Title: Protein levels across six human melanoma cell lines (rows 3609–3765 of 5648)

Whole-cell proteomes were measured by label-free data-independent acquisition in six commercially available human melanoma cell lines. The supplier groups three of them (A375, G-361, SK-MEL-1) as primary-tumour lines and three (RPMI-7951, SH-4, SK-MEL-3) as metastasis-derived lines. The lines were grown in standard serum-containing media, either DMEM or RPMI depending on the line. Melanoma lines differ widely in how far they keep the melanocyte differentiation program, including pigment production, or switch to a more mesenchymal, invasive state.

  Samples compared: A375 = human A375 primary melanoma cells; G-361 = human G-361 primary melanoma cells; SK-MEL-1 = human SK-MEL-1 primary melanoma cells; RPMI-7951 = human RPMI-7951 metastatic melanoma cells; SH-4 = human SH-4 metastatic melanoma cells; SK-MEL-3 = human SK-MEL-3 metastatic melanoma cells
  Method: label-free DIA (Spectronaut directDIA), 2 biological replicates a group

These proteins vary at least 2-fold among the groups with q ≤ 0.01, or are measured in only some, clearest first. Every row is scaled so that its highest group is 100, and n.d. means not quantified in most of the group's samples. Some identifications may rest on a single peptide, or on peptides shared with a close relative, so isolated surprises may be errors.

  MTCH1 Mitochondrial carrier homolog 1	A375 = 26, G-361 = 90, SK-MEL-1 = 64, RPMI-7951 = 80, SH-4 = 100, SK-MEL-3 = 77
  HELLS Lymphoid-specific helicase	A375 = 36, G-361 = 50, SK-MEL-1 = 100, RPMI-7951 = 33, SH-4 = 86, SK-MEL-3 = 48
  LRRC47 Leucine-rich repeat-containing protein 47	A375 = 100, G-361 = 66, SK-MEL-1 = 60, RPMI-7951 = 49, SH-4 = 42, SK-MEL-3 = 80
  FGF2 Fibroblast growth factor 2	A375 = 87, G-361 = 30, SK-MEL-1 = 62, RPMI-7951 = 100, SH-4 = 30, SK-MEL-3 = n.d.
  COG2 Conserved oligomeric Golgi complex subunit 2	A375 = 100, G-361 = 68, SK-MEL-1 = 52, RPMI-7951 = 58, SH-4 = 36, SK-MEL-3 = 88
  PCYT1A Choline-phosphate cytidylyltransferase A	A375 = 40, G-361 = 70, SK-MEL-1 = 70, RPMI-7951 = 100, SH-4 = 78, SK-MEL-3 = 100
  BSCL2 Seipin	A375 = 31, G-361 = 21, SK-MEL-1 = 30, RPMI-7951 = 32, SH-4 = 37, SK-MEL-3 = 100
  KIF7 Kinesin-like protein KIF7	A375 = 66, G-361 = 63, SK-MEL-1 = 80, RPMI-7951 = 68, SH-4 = 26, SK-MEL-3 = 100
  RBM12B RNA-binding protein 12B	A375 = 100, G-361 = 54, SK-MEL-1 = 53, RPMI-7951 = 72, SH-4 = 45, SK-MEL-3 = 43
  LGALS9 Galectin-9	A375 = n.d., G-361 = n.d., SK-MEL-1 = n.d., RPMI-7951 = 100, SH-4 = n.d., SK-MEL-3 = 23
  GON4L GON-4-like protein	A375 = 100, G-361 = 67, SK-MEL-1 = 34, RPMI-7951 = 60, SH-4 = 59, SK-MEL-3 = 42
  TXNDC17 Thioredoxin domain-containing protein 17	A375 = 100, G-361 = 40, SK-MEL-1 = 51, RPMI-7951 = 39, SH-4 = 57, SK-MEL-3 = 51
  ULK3 Serine/threonine-protein kinase ULK3	A375 = 51, G-361 = 78, SK-MEL-1 = 100, RPMI-7951 = 37, SH-4 = 53, SK-MEL-3 = 62
  ILK Scaffold protein ILK	A375 = 32, G-361 = 33, SK-MEL-1 = 70, RPMI-7951 = 100, SH-4 = 31, SK-MEL-3 = 38
  GNAQ Guanine nucleotide-binding protein G(q) subunit alpha	A375 = 81, G-361 = 60, SK-MEL-1 = 38, RPMI-7951 = 74, SH-4 = 100, SK-MEL-3 = 37
  NSA2 Ribosome biogenesis protein NSA2 homolog	A375 = 86, G-361 = 100, SK-MEL-1 = 53, RPMI-7951 = 43, SH-4 = 61, SK-MEL-3 = 70
  CDKN1B Cyclin-dependent kinase inhibitor 1B	A375 = 100, G-361 = 71, SK-MEL-1 = 48, RPMI-7951 = 47, SH-4 = 36, SK-MEL-3 = 91
  TTL Tubulin--tyrosine ligase	A375 = 34, G-361 = 59, SK-MEL-1 = 47, RPMI-7951 = 44, SH-4 = 73, SK-MEL-3 = 100
  PSPC1 Paraspeckle component 1	A375 = 61, G-361 = 55, SK-MEL-1 = 74, RPMI-7951 = 44, SH-4 = 44, SK-MEL-3 = 100
  KIFAP3 Kinesin-associated protein 3	A375 = 63, G-361 = 40, SK-MEL-1 = 100, RPMI-7951 = 37, SH-4 = 73, SK-MEL-3 = 56
  AK1 Adenylate kinase isoenzyme 1	A375 = 59, G-361 = 80, SK-MEL-1 = 65, RPMI-7951 = 38, SH-4 = 52, SK-MEL-3 = 100
  CBX6 Chromobox protein homolog 6	A375 = 39, G-361 = 36, SK-MEL-1 = 64, RPMI-7951 = 49, SH-4 = 100, SK-MEL-3 = 33
  PCGF5 Polycomb group RING finger protein 5	A375 = 100, G-361 = 39, SK-MEL-1 = 31, RPMI-7951 = 65, SH-4 = 72, SK-MEL-3 = 19
  PLEKHA3 Pleckstrin homology domain-containing family A member 3	A375 = 35, G-361 = 98, SK-MEL-1 = 93, RPMI-7951 = 62, SH-4 = 100, SK-MEL-3 = 61
  TMX4 Thioredoxin-related transmembrane protein 4	A375 = 29, G-361 = 22, SK-MEL-1 = 23, RPMI-7951 = 62, SH-4 = 34, SK-MEL-3 = 100
  DNM2 Dynamin-2	A375 = 100, G-361 = 44, SK-MEL-1 = 69, RPMI-7951 = 81, SH-4 = 41, SK-MEL-3 = 43
  TRAPPC14 Trafficking protein particle complex subunit 14	A375 = 67, G-361 = 45, SK-MEL-1 = 73, RPMI-7951 = 27, SH-4 = 100, SK-MEL-3 = 65
  OTUD5 OTU domain-containing protein 5	A375 = 100, G-361 = 81, SK-MEL-1 = 36, RPMI-7951 = 61, SH-4 = 53, SK-MEL-3 = 55
  CCS Copper chaperone for superoxide dismutase	A375 = 100, G-361 = 67, SK-MEL-1 = 71, RPMI-7951 = 53, SH-4 = 43, SK-MEL-3 = 53
  TMT1A Thiol S-methyltransferase TMT1A	A375 = 15, G-361 = 25, SK-MEL-1 = 75, RPMI-7951 = 100, SH-4 = 22, SK-MEL-3 = 68
  CDKAL1 Threonylcarbamoyladenosine tRNA methylthiotransferase	A375 = 45, G-361 = 48, SK-MEL-1 = 85, RPMI-7951 = 84, SH-4 = 100, SK-MEL-3 = 33
  CERCAM Inactive glycosyltransferase 25 family member 3	A375 = n.d., G-361 = 99, SK-MEL-1 = n.d., RPMI-7951 = 100, SH-4 = 24, SK-MEL-3 = 50
  PFAS Phosphoribosylformylglycinamidine synthase	A375 = 100, G-361 = 42, SK-MEL-1 = 38, RPMI-7951 = 45, SH-4 = 66, SK-MEL-3 = 56
  B4GALT4 Beta-1,4-galactosyltransferase 4	A375 = 26, G-361 = 100, SK-MEL-1 = 31, RPMI-7951 = 22, SH-4 = 41, SK-MEL-3 = 26
  AP2S1 AP-2 complex subunit sigma	A375 = 40, G-361 = 58, SK-MEL-1 = 45, RPMI-7951 = 100, SH-4 = 41, SK-MEL-3 = 53
  DAG1 Dystroglycan 1	A375 = 34, G-361 = 53, SK-MEL-1 = 32, RPMI-7951 = 100, SH-4 = 64, SK-MEL-3 = 94
  SEC31A Protein transport protein Sec31A	A375 = 48, G-361 = 74, SK-MEL-1 = 41, RPMI-7951 = 100, SH-4 = 42, SK-MEL-3 = 52
  ANKRD13A Ankyrin repeat domain-containing protein 13A	A375 = 68, G-361 = 36, SK-MEL-1 = 55, RPMI-7951 = 60, SH-4 = 100, SK-MEL-3 = 40
  CAMSAP1 Calmodulin-regulated spectrin-associated protein 1	A375 = 53, G-361 = 64, SK-MEL-1 = 100, RPMI-7951 = 35, SH-4 = 60, SK-MEL-3 = 40
  ALG2 Alpha-1,3/1,6-mannosyltransferase ALG2	A375 = 46, G-361 = 100, SK-MEL-1 = 33, RPMI-7951 = 99, SH-4 = 45, SK-MEL-3 = 76
  RAVER1 Ribonucleoprotein PTB-binding 1	A375 = 100, G-361 = 57, SK-MEL-1 = 58, RPMI-7951 = 62, SH-4 = 47, SK-MEL-3 = 35
  HLTF Helicase-like transcription factor	A375 = 42, G-361 = 64, SK-MEL-1 = 65, RPMI-7951 = 68, SH-4 = 100, SK-MEL-3 = 41
  GMEB2 Glucocorticoid modulatory element-binding protein 2	A375 = 14, G-361 = 35, SK-MEL-1 = 100, RPMI-7951 = 19, SH-4 = 54, SK-MEL-3 = 73
  FARS2 Phenylalanine--tRNA ligase, mitochondrial	A375 = 49, G-361 = 63, SK-MEL-1 = 79, RPMI-7951 = 52, SH-4 = 100, SK-MEL-3 = 34
  DCP1B mRNA-decapping enzyme 1B	A375 = 48, G-361 = 53, SK-MEL-1 = 100, RPMI-7951 = 32, SH-4 = 34, SK-MEL-3 = 39
  CARS2 Probable cysteine--tRNA ligase, mitochondrial	A375 = 100, G-361 = 60, SK-MEL-1 = 39, RPMI-7951 = 45, SH-4 = 52, SK-MEL-3 = 67
  MZT2B Mitotic-spindle organizing protein 2B	A375 = 100, G-361 = 42, SK-MEL-1 = 58, RPMI-7951 = 45, SH-4 = 74, SK-MEL-3 = 35
  RABAC1 Prenylated Rab acceptor protein 1	A375 = 20, G-361 = 100, SK-MEL-1 = 27, RPMI-7951 = 40, SH-4 = 27, SK-MEL-3 = 53
  IFT81 Intraflagellar transport protein 81 homolog	A375 = 100, G-361 = 36, SK-MEL-1 = 36, RPMI-7951 = 73, SH-4 = 68, SK-MEL-3 = 63
  CHTF8 Chromosome transmission fidelity protein 8 homolog	A375 = 100, G-361 = 23, SK-MEL-1 = 67, RPMI-7951 = 60, SH-4 = 62, SK-MEL-3 = 53
  LENG1 Leukocyte receptor cluster member 1	A375 = 92, G-361 = 20, SK-MEL-1 = 94, RPMI-7951 = 100, SH-4 = 63, SK-MEL-3 = 57
  POLH DNA polymerase eta	A375 = n.d., G-361 = n.d., SK-MEL-1 = 55, RPMI-7951 = 19, SH-4 = 100, SK-MEL-3 = n.d.
  VRK1 Serine/threonine-protein kinase VRK1	A375 = 100, G-361 = 38, SK-MEL-1 = 33, RPMI-7951 = 98, SH-4 = 67, SK-MEL-3 = 53
  SLC25A20 Mitochondrial carnitine/acylcarnitine carrier protein	A375 = 47, G-361 = 59, SK-MEL-1 = 25, RPMI-7951 = 53, SH-4 = 29, SK-MEL-3 = 100
  PARN Poly(A)-specific ribonuclease PARN	A375 = 100, G-361 = 59, SK-MEL-1 = 47, RPMI-7951 = 41, SH-4 = 45, SK-MEL-3 = 55
  AIFM1 Apoptosis-inducing factor 1, mitochondrial	A375 = 51, G-361 = 100, SK-MEL-1 = 58, RPMI-7951 = 32, SH-4 = 36, SK-MEL-3 = 83
  H2BC12/H2BC12L/H2BC5/… Histone H2B type 1-K	A375 = 82, G-361 = 47, SK-MEL-1 = 70, RPMI-7951 = 100, SH-4 = 66, SK-MEL-3 = 38
  RTRAF RNA transcription, translation and transport factor protein	A375 = 78, G-361 = 84, SK-MEL-1 = 83, RPMI-7951 = 100, SH-4 = 38, SK-MEL-3 = 64
  EIF2AK3 Eukaryotic translation initiation factor 2-alpha kinase 3	A375 = 30, G-361 = 97, SK-MEL-1 = 37, RPMI-7951 = 55, SH-4 = 65, SK-MEL-3 = 100
  DCP1A mRNA-decapping enzyme 1A	A375 = 100, G-361 = 68, SK-MEL-1 = 36, RPMI-7951 = 66, SH-4 = 62, SK-MEL-3 = 98
  BABAM1 BRISC and BRCA1-A complex member 1	A375 = 100, G-361 = 47, SK-MEL-1 = 33, RPMI-7951 = 42, SH-4 = 38, SK-MEL-3 = 30
  ZCCHC9 Zinc finger CCHC domain-containing protein 9	A375 = 100, G-361 = 100, SK-MEL-1 = 57, RPMI-7951 = 38, SH-4 = 85, SK-MEL-3 = 64
  EML4 Echinoderm microtubule-associated protein-like 4	A375 = 65, G-361 = 100, SK-MEL-1 = 42, RPMI-7951 = 79, SH-4 = 68, SK-MEL-3 = 63
  PDCD2L Programmed cell death protein 2-like	A375 = 100, G-361 = 61, SK-MEL-1 = 38, RPMI-7951 = 50, SH-4 = 82, SK-MEL-3 = 50
  RUVBL1 RuvB-like 1	A375 = 100, G-361 = 76, SK-MEL-1 = 46, RPMI-7951 = 76, SH-4 = 57, SK-MEL-3 = 44
  EIF3H Eukaryotic translation initiation factor 3 subunit H	A375 = 45, G-361 = 30, SK-MEL-1 = 100, RPMI-7951 = 28, SH-4 = 58, SK-MEL-3 = 26
  SNX3 Sorting nexin-3	A375 = 37, G-361 = 64, SK-MEL-1 = 49, RPMI-7951 = 77, SH-4 = 42, SK-MEL-3 = 100
  OXNAD1 Oxidoreductase NAD-binding domain-containing protein 1	A375 = 73, G-361 = 100, SK-MEL-1 = 79, RPMI-7951 = 38, SH-4 = 63, SK-MEL-3 = 74
  DYNLT1 Dynein light chain Tctex-type 1	A375 = 17, G-361 = 34, SK-MEL-1 = 22, RPMI-7951 = 55, SH-4 = 100, SK-MEL-3 = 100
  STRIP2 Striatin-interacting protein 2	A375 = 33, G-361 = 76, SK-MEL-1 = 100, RPMI-7951 = 33, SH-4 = 58, SK-MEL-3 = 69
  RUVBL2 RuvB-like 2	A375 = 100, G-361 = 70, SK-MEL-1 = 42, RPMI-7951 = 66, SH-4 = 53, SK-MEL-3 = 44
  KCTD5 BTB/POZ domain-containing protein KCTD5	A375 = 18, G-361 = 48, SK-MEL-1 = 39, RPMI-7951 = 28, SH-4 = 43, SK-MEL-3 = 100
  PKD2 Polycystin-2	A375 = 25, G-361 = 36, SK-MEL-1 = 62, RPMI-7951 = 100, SH-4 = 35, SK-MEL-3 = 76
  RANGRF Ran guanine nucleotide release factor	A375 = 100, G-361 = 31, SK-MEL-1 = 74, RPMI-7951 = 28, SH-4 = 38, SK-MEL-3 = 28
  CHAF1B Chromatin assembly factor 1 subunit B	A375 = 46, G-361 = 71, SK-MEL-1 = 100, RPMI-7951 = 48, SH-4 = 84, SK-MEL-3 = 40
  PHC1 Polyhomeotic-like protein 1	A375 = 44, G-361 = 100, SK-MEL-1 = 83, RPMI-7951 = 20, SH-4 = 32, SK-MEL-3 = 38
  MINPP1 Multiple inositol polyphosphate phosphatase 1	A375 = 90, G-361 = 98, SK-MEL-1 = 40, RPMI-7951 = 100, SH-4 = 68, SK-MEL-3 = 75
  TP53BP2 Apoptosis-stimulating of p53 protein 2	A375 = 62, G-361 = 38, SK-MEL-1 = 60, RPMI-7951 = 41, SH-4 = 100, SK-MEL-3 = 45
  EIF4ENIF1 Eukaryotic translation initiation factor 4E transporter	A375 = 42, G-361 = 71, SK-MEL-1 = 83, RPMI-7951 = 75, SH-4 = 38, SK-MEL-3 = 100
  NUCB2 Nucleobindin-2	A375 = 36, G-361 = 48, SK-MEL-1 = 100, RPMI-7951 = 90, SH-4 = 84, SK-MEL-3 = 83
  SKA2 Spindle and kinetochore-associated protein 2	A375 = 29, G-361 = 69, SK-MEL-1 = 87, RPMI-7951 = 70, SH-4 = 100, SK-MEL-3 = 91
  WDR37 WD repeat-containing protein 37	A375 = 34, G-361 = 44, SK-MEL-1 = 100, RPMI-7951 = 40, SH-4 = 50, SK-MEL-3 = 87
  UBE2M NEDD8-conjugating enzyme Ubc12	A375 = 100, G-361 = 73, SK-MEL-1 = 78, RPMI-7951 = 63, SH-4 = 53, SK-MEL-3 = 40
  IGF2BP2 Insulin-like growth factor 2 mRNA-binding protein 2	A375 = 89, G-361 = 75, SK-MEL-1 = 100, RPMI-7951 = 49, SH-4 = 54, SK-MEL-3 = 38
  MAP2K6 Dual specificity mitogen-activated protein kinase kinase 6	A375 = 100, G-361 = 46, SK-MEL-1 = 77, RPMI-7951 = 33, SH-4 = 84, SK-MEL-3 = 70
  ISCA1 Iron-sulfur cluster assembly 1 homolog, mitochondrial	A375 = 37, G-361 = 100, SK-MEL-1 = 42, RPMI-7951 = 38, SH-4 = 59, SK-MEL-3 = 83
  ROMO1 Reactive oxygen species modulator 1	A375 = 23, G-361 = 48, SK-MEL-1 = 61, RPMI-7951 = 35, SH-4 = 64, SK-MEL-3 = 100
  DDAH1 N(G),N(G)-dimethylarginine dimethylaminohydrolase 1	A375 = 96, G-361 = 44, SK-MEL-1 = 93, RPMI-7951 = 100, SH-4 = 52, SK-MEL-3 = 32
  SH3GL2 Endophilin-A1	A375 = n.d., G-361 = n.d., SK-MEL-1 = 100, RPMI-7951 = n.d., SH-4 = 21, SK-MEL-3 = 39
  PPM1A Protein phosphatase 1A	A375 = 61, G-361 = 65, SK-MEL-1 = 100, RPMI-7951 = 36, SH-4 = 71, SK-MEL-3 = 75
  IARS1 Isoleucine--tRNA ligase, cytoplasmic	A375 = 100, G-361 = 56, SK-MEL-1 = 43, RPMI-7951 = 41, SH-4 = 57, SK-MEL-3 = 43
  APAF1 Apoptotic protease-activating factor 1	A375 = 73, G-361 = 90, SK-MEL-1 = 65, RPMI-7951 = 54, SH-4 = 39, SK-MEL-3 = 100
  NASP Nuclear autoantigenic sperm protein	A375 = 98, G-361 = 55, SK-MEL-1 = 48, RPMI-7951 = 100, SH-4 = 68, SK-MEL-3 = 45
  DIPK2A Divergent protein kinase domain 2A	A375 = 32, G-361 = 100, SK-MEL-1 = 59, RPMI-7951 = 23, SH-4 = 54, SK-MEL-3 = 77
  FRMD6 FERM domain-containing protein 6	A375 = 75, G-361 = 28, SK-MEL-1 = 47, RPMI-7951 = 100, SH-4 = 52, SK-MEL-3 = 28
  TOR1AIP2 Torsin-1A-interacting protein 2	A375 = 61, G-361 = 63, SK-MEL-1 = 49, RPMI-7951 = 65, SH-4 = 100, SK-MEL-3 = 30
  NT5C3B 7-methylguanosine phosphate-specific 5'-nucleotidase	A375 = 68, G-361 = 52, SK-MEL-1 = 69, RPMI-7951 = 18, SH-4 = 100, SK-MEL-3 = 44
  KLC2 Kinesin light chain 2	A375 = 68, G-361 = 54, SK-MEL-1 = 100, RPMI-7951 = 55, SH-4 = 79, SK-MEL-3 = 41
  NAV2 Neuron navigator 2	A375 = 60, G-361 = 90, SK-MEL-1 = 100, RPMI-7951 = 29, SH-4 = 32, SK-MEL-3 = 63
  SMAD3 Mothers against decapentaplegic homolog 3	A375 = 100, G-361 = 64, SK-MEL-1 = 90, RPMI-7951 = 62, SH-4 = 78, SK-MEL-3 = 40
  MBD2 Methyl-CpG-binding domain protein 2	A375 = 46, G-361 = 100, SK-MEL-1 = 55, RPMI-7951 = 88, SH-4 = 39, SK-MEL-3 = 48
  PRPS1 Ribose-phosphate pyrophosphokinase 1	A375 = 73, G-361 = 76, SK-MEL-1 = 100, RPMI-7951 = 39, SH-4 = 58, SK-MEL-3 = 77
  SLC37A4 Glucose-6-phosphate exchanger SLC37A4	A375 = 38, G-361 = 33, SK-MEL-1 = 25, RPMI-7951 = 38, SH-4 = 100, SK-MEL-3 = 83
  KIF1B Kinesin-like protein KIF1B	A375 = 88, G-361 = 63, SK-MEL-1 = 73, RPMI-7951 = 49, SH-4 = 100, SK-MEL-3 = 44
  DIP2A Disco-interacting protein 2 homolog A	A375 = 64, G-361 = 78, SK-MEL-1 = 90, RPMI-7951 = 37, SH-4 = 100, SK-MEL-3 = 91
  BCL2 Apoptosis regulator Bcl-2	A375 = 16, G-361 = 100, SK-MEL-1 = 30, RPMI-7951 = 24, SH-4 = 24, SK-MEL-3 = 46
  GANAB Neutral alpha-glucosidase AB	A375 = 88, G-361 = 44, SK-MEL-1 = 55, RPMI-7951 = 100, SH-4 = 58, SK-MEL-3 = 96
  F11R Junctional adhesion molecule A	A375 = 30, G-361 = 100, SK-MEL-1 = 27, RPMI-7951 = 30, SH-4 = 81, SK-MEL-3 = 29
  DLG5 Disks large homolog 5	A375 = 52, G-361 = 37, SK-MEL-1 = 57, RPMI-7951 = 100, SH-4 = 66, SK-MEL-3 = 21
  CDK5RAP3 CDK5 regulatory subunit-associated protein 3	A375 = 46, G-361 = 67, SK-MEL-1 = 62, RPMI-7951 = 100, SH-4 = 39, SK-MEL-3 = 74
  POP4 Ribonuclease P protein subunit p29	A375 = 66, G-361 = 100, SK-MEL-1 = 39, RPMI-7951 = 69, SH-4 = 53, SK-MEL-3 = 63
  SDHAF4 Succinate dehydrogenase assembly factor 4, mitochondrial	A375 = 37, G-361 = 42, SK-MEL-1 = 73, RPMI-7951 = 100, SH-4 = 44, SK-MEL-3 = 62
  AP1B1 AP-1 complex subunit beta-1	A375 = 68, G-361 = 82, SK-MEL-1 = 100, RPMI-7951 = 64, SH-4 = 42, SK-MEL-3 = 52
  C1orf52 UPF0690 protein C1orf52	A375 = 64, G-361 = 48, SK-MEL-1 = 32, RPMI-7951 = 73, SH-4 = 37, SK-MEL-3 = 100
  SPCS3 Signal peptidase complex subunit 3	A375 = 35, G-361 = 58, SK-MEL-1 = 47, RPMI-7951 = 89, SH-4 = 66, SK-MEL-3 = 100
  ISOC1 Isochorismatase domain-containing protein 1	A375 = 67, G-361 = 40, SK-MEL-1 = 100, RPMI-7951 = 44, SH-4 = 84, SK-MEL-3 = 53
  ANP32A Acidic leucine-rich nuclear phosphoprotein 32 family member A	A375 = 100, G-361 = 87, SK-MEL-1 = 61, RPMI-7951 = 97, SH-4 = 56, SK-MEL-3 = 44
  PURA Transcriptional activator protein Pur-alpha	A375 = 100, G-361 = 43, SK-MEL-1 = 42, RPMI-7951 = 53, SH-4 = 64, SK-MEL-3 = 68
  OCIAD1 OCIA domain-containing protein 1	A375 = 31, G-361 = 52, SK-MEL-1 = 100, RPMI-7951 = 29, SH-4 = 44, SK-MEL-3 = 63
  HARS1 Histidine--tRNA ligase, cytoplasmic	A375 = 100, G-361 = 44, SK-MEL-1 = 85, RPMI-7951 = 49, SH-4 = 80, SK-MEL-3 = 80
  ACTG1 Actin, cytoplasmic 2	A375 = 41, G-361 = 62, SK-MEL-1 = 58, RPMI-7951 = 100, SH-4 = 56, SK-MEL-3 = 64
  TAOK1 Serine/threonine-protein kinase TAO1	A375 = 37, G-361 = 45, SK-MEL-1 = 100, RPMI-7951 = 47, SH-4 = 67, SK-MEL-3 = 47
  RAD51D DNA repair protein RAD51 homolog 4	A375 = 38, G-361 = 47, SK-MEL-1 = 68, RPMI-7951 = 24, SH-4 = 100, SK-MEL-3 = 55
  PPP1R9A Neurabin-1	A375 = 58, G-361 = 44, SK-MEL-1 = 69, RPMI-7951 = 24, SH-4 = 100, SK-MEL-3 = 34
  PITPNM1 Membrane-associated phosphatidylinositol transfer protein 1	A375 = 100, G-361 = 56, SK-MEL-1 = 28, RPMI-7951 = 55, SH-4 = 57, SK-MEL-3 = 69
  TRMT1L tRNA (guanine(27)-N(2))-dimethyltransferase	A375 = 100, G-361 = 92, SK-MEL-1 = 42, RPMI-7951 = 52, SH-4 = 69, SK-MEL-3 = 49
  RCN1 Reticulocalbin-1	A375 = 53, G-361 = 72, SK-MEL-1 = 47, RPMI-7951 = 100, SH-4 = 41, SK-MEL-3 = 69
  FAM111A Serine protease FAM111A	A375 = 31, G-361 = 100, SK-MEL-1 = 72, RPMI-7951 = 78, SH-4 = 66, SK-MEL-3 = 58
  HYOU1 Hypoxia up-regulated protein 1	A375 = 99, G-361 = 44, SK-MEL-1 = 56, RPMI-7951 = 100, SH-4 = 63, SK-MEL-3 = 95
  TMEM104 Transmembrane protein 104	A375 = 20, G-361 = 83, SK-MEL-1 = 66, RPMI-7951 = 48, SH-4 = 62, SK-MEL-3 = 100
  PTPA Serine/threonine-protein phosphatase 2A activator	A375 = 100, G-361 = 60, SK-MEL-1 = 42, RPMI-7951 = 46, SH-4 = 59, SK-MEL-3 = 44
  HDLBP Vigilin	A375 = 42, G-361 = 100, SK-MEL-1 = 61, RPMI-7951 = 95, SH-4 = 75, SK-MEL-3 = 55
  GPALPP1 GPALPP motifs-containing protein 1	A375 = 100, G-361 = 49, SK-MEL-1 = 56, RPMI-7951 = 53, SH-4 = 35, SK-MEL-3 = 53
  NIT2 Omega-amidase NIT2	A375 = 70, G-361 = 57, SK-MEL-1 = 76, RPMI-7951 = 41, SH-4 = 100, SK-MEL-3 = 72
  RAB5B Ras-related protein Rab-5B	A375 = 30, G-361 = 91, SK-MEL-1 = 51, RPMI-7951 = 37, SH-4 = 50, SK-MEL-3 = 100
  CXCL1 Growth-regulated alpha protein	A375 = 17, G-361 = 57, SK-MEL-1 = n.d., RPMI-7951 = 21, SH-4 = n.d., SK-MEL-3 = 100
  PLXNB1 Plexin-B1	A375 = 60, G-361 = 29, SK-MEL-1 = 27, RPMI-7951 = 32, SH-4 = 100, SK-MEL-3 = 41
  ATL2 Atlastin-2	A375 = 27, G-361 = 49, SK-MEL-1 = 61, RPMI-7951 = 69, SH-4 = 83, SK-MEL-3 = 100
  SRI Sorcin	A375 = 90, G-361 = 80, SK-MEL-1 = 52, RPMI-7951 = 43, SH-4 = 100, SK-MEL-3 = 61
  RPRD2 Regulation of nuclear pre-mRNA domain-containing protein 2	A375 = 100, G-361 = 48, SK-MEL-1 = 39, RPMI-7951 = 74, SH-4 = 55, SK-MEL-3 = 41
  DYNC1I2 Cytoplasmic dynein 1 intermediate chain 2	A375 = 38, G-361 = 95, SK-MEL-1 = 57, RPMI-7951 = 88, SH-4 = 82, SK-MEL-3 = 100
  ALKBH4 Alpha-ketoglutarate-dependent dioxygenase alkB homolog 4	A375 = 80, G-361 = 83, SK-MEL-1 = 44, RPMI-7951 = 34, SH-4 = 64, SK-MEL-3 = 100
  MTFP1 Mitochondrial fission process protein 1	A375 = 24, G-361 = 29, SK-MEL-1 = 100, RPMI-7951 = 46, SH-4 = 40, SK-MEL-3 = 27
  POGZ Pogo transposable element with ZNF domain	A375 = 100, G-361 = 52, SK-MEL-1 = 39, RPMI-7951 = 78, SH-4 = 74, SK-MEL-3 = 49
  RIDA 2-iminobutanoate/2-iminopropanoate deaminase	A375 = 85, G-361 = 93, SK-MEL-1 = 37, RPMI-7951 = 89, SH-4 = 100, SK-MEL-3 = 97
  PLIN3 Perilipin-3	A375 = 63, G-361 = 100, SK-MEL-1 = 61, RPMI-7951 = 81, SH-4 = 50, SK-MEL-3 = 42
  CRLF3 Cytokine receptor-like factor 3	A375 = 100, G-361 = 78, SK-MEL-1 = 94, RPMI-7951 = 39, SH-4 = 38, SK-MEL-3 = 57
  CD47 Leukocyte surface antigen CD47	A375 = 33, G-361 = 38, SK-MEL-1 = 36, RPMI-7951 = 68, SH-4 = 62, SK-MEL-3 = 100
  MROH1 Maestro heat-like repeat-containing protein family member 1	A375 = 35, G-361 = 92, SK-MEL-1 = 48, RPMI-7951 = 25, SH-4 = 38, SK-MEL-3 = 100
  KDELR2 ER lumen protein-retaining receptor 2	A375 = 32, G-361 = 100, SK-MEL-1 = 37, RPMI-7951 = 92, SH-4 = 28, SK-MEL-3 = 85
  BAG1 BAG family molecular chaperone regulator 1	A375 = 77, G-361 = 100, SK-MEL-1 = 38, RPMI-7951 = 28, SH-4 = 33, SK-MEL-3 = 52
  PCYOX1L Prenylcysteine oxidase 1-like	A375 = 48, G-361 = 35, SK-MEL-1 = 56, RPMI-7951 = 51, SH-4 = 100, SK-MEL-3 = 60
  BRI3BP BRI3-binding protein	A375 = 30, G-361 = 23, SK-MEL-1 = 100, RPMI-7951 = 28, SH-4 = 61, SK-MEL-3 = 51
  BZW2 eIF5-mimic protein 1	A375 = 95, G-361 = 96, SK-MEL-1 = 44, RPMI-7951 = 98, SH-4 = 57, SK-MEL-3 = 100
  ZFAND6 AN1-type zinc finger protein 6	A375 = 33, G-361 = 59, SK-MEL-1 = 100, RPMI-7951 = 35, SH-4 = 62, SK-MEL-3 = 46
  NUDT16 U8 snoRNA-decapping enzyme	A375 = 43, G-361 = 100, SK-MEL-1 = 91, RPMI-7951 = 44, SH-4 = 72, SK-MEL-3 = 84
  ABCB7 Iron-sulfur clusters transporter ABCB7, mitochondrial	A375 = 100, G-361 = 85, SK-MEL-1 = 86, RPMI-7951 = 37, SH-4 = 62, SK-MEL-3 = 71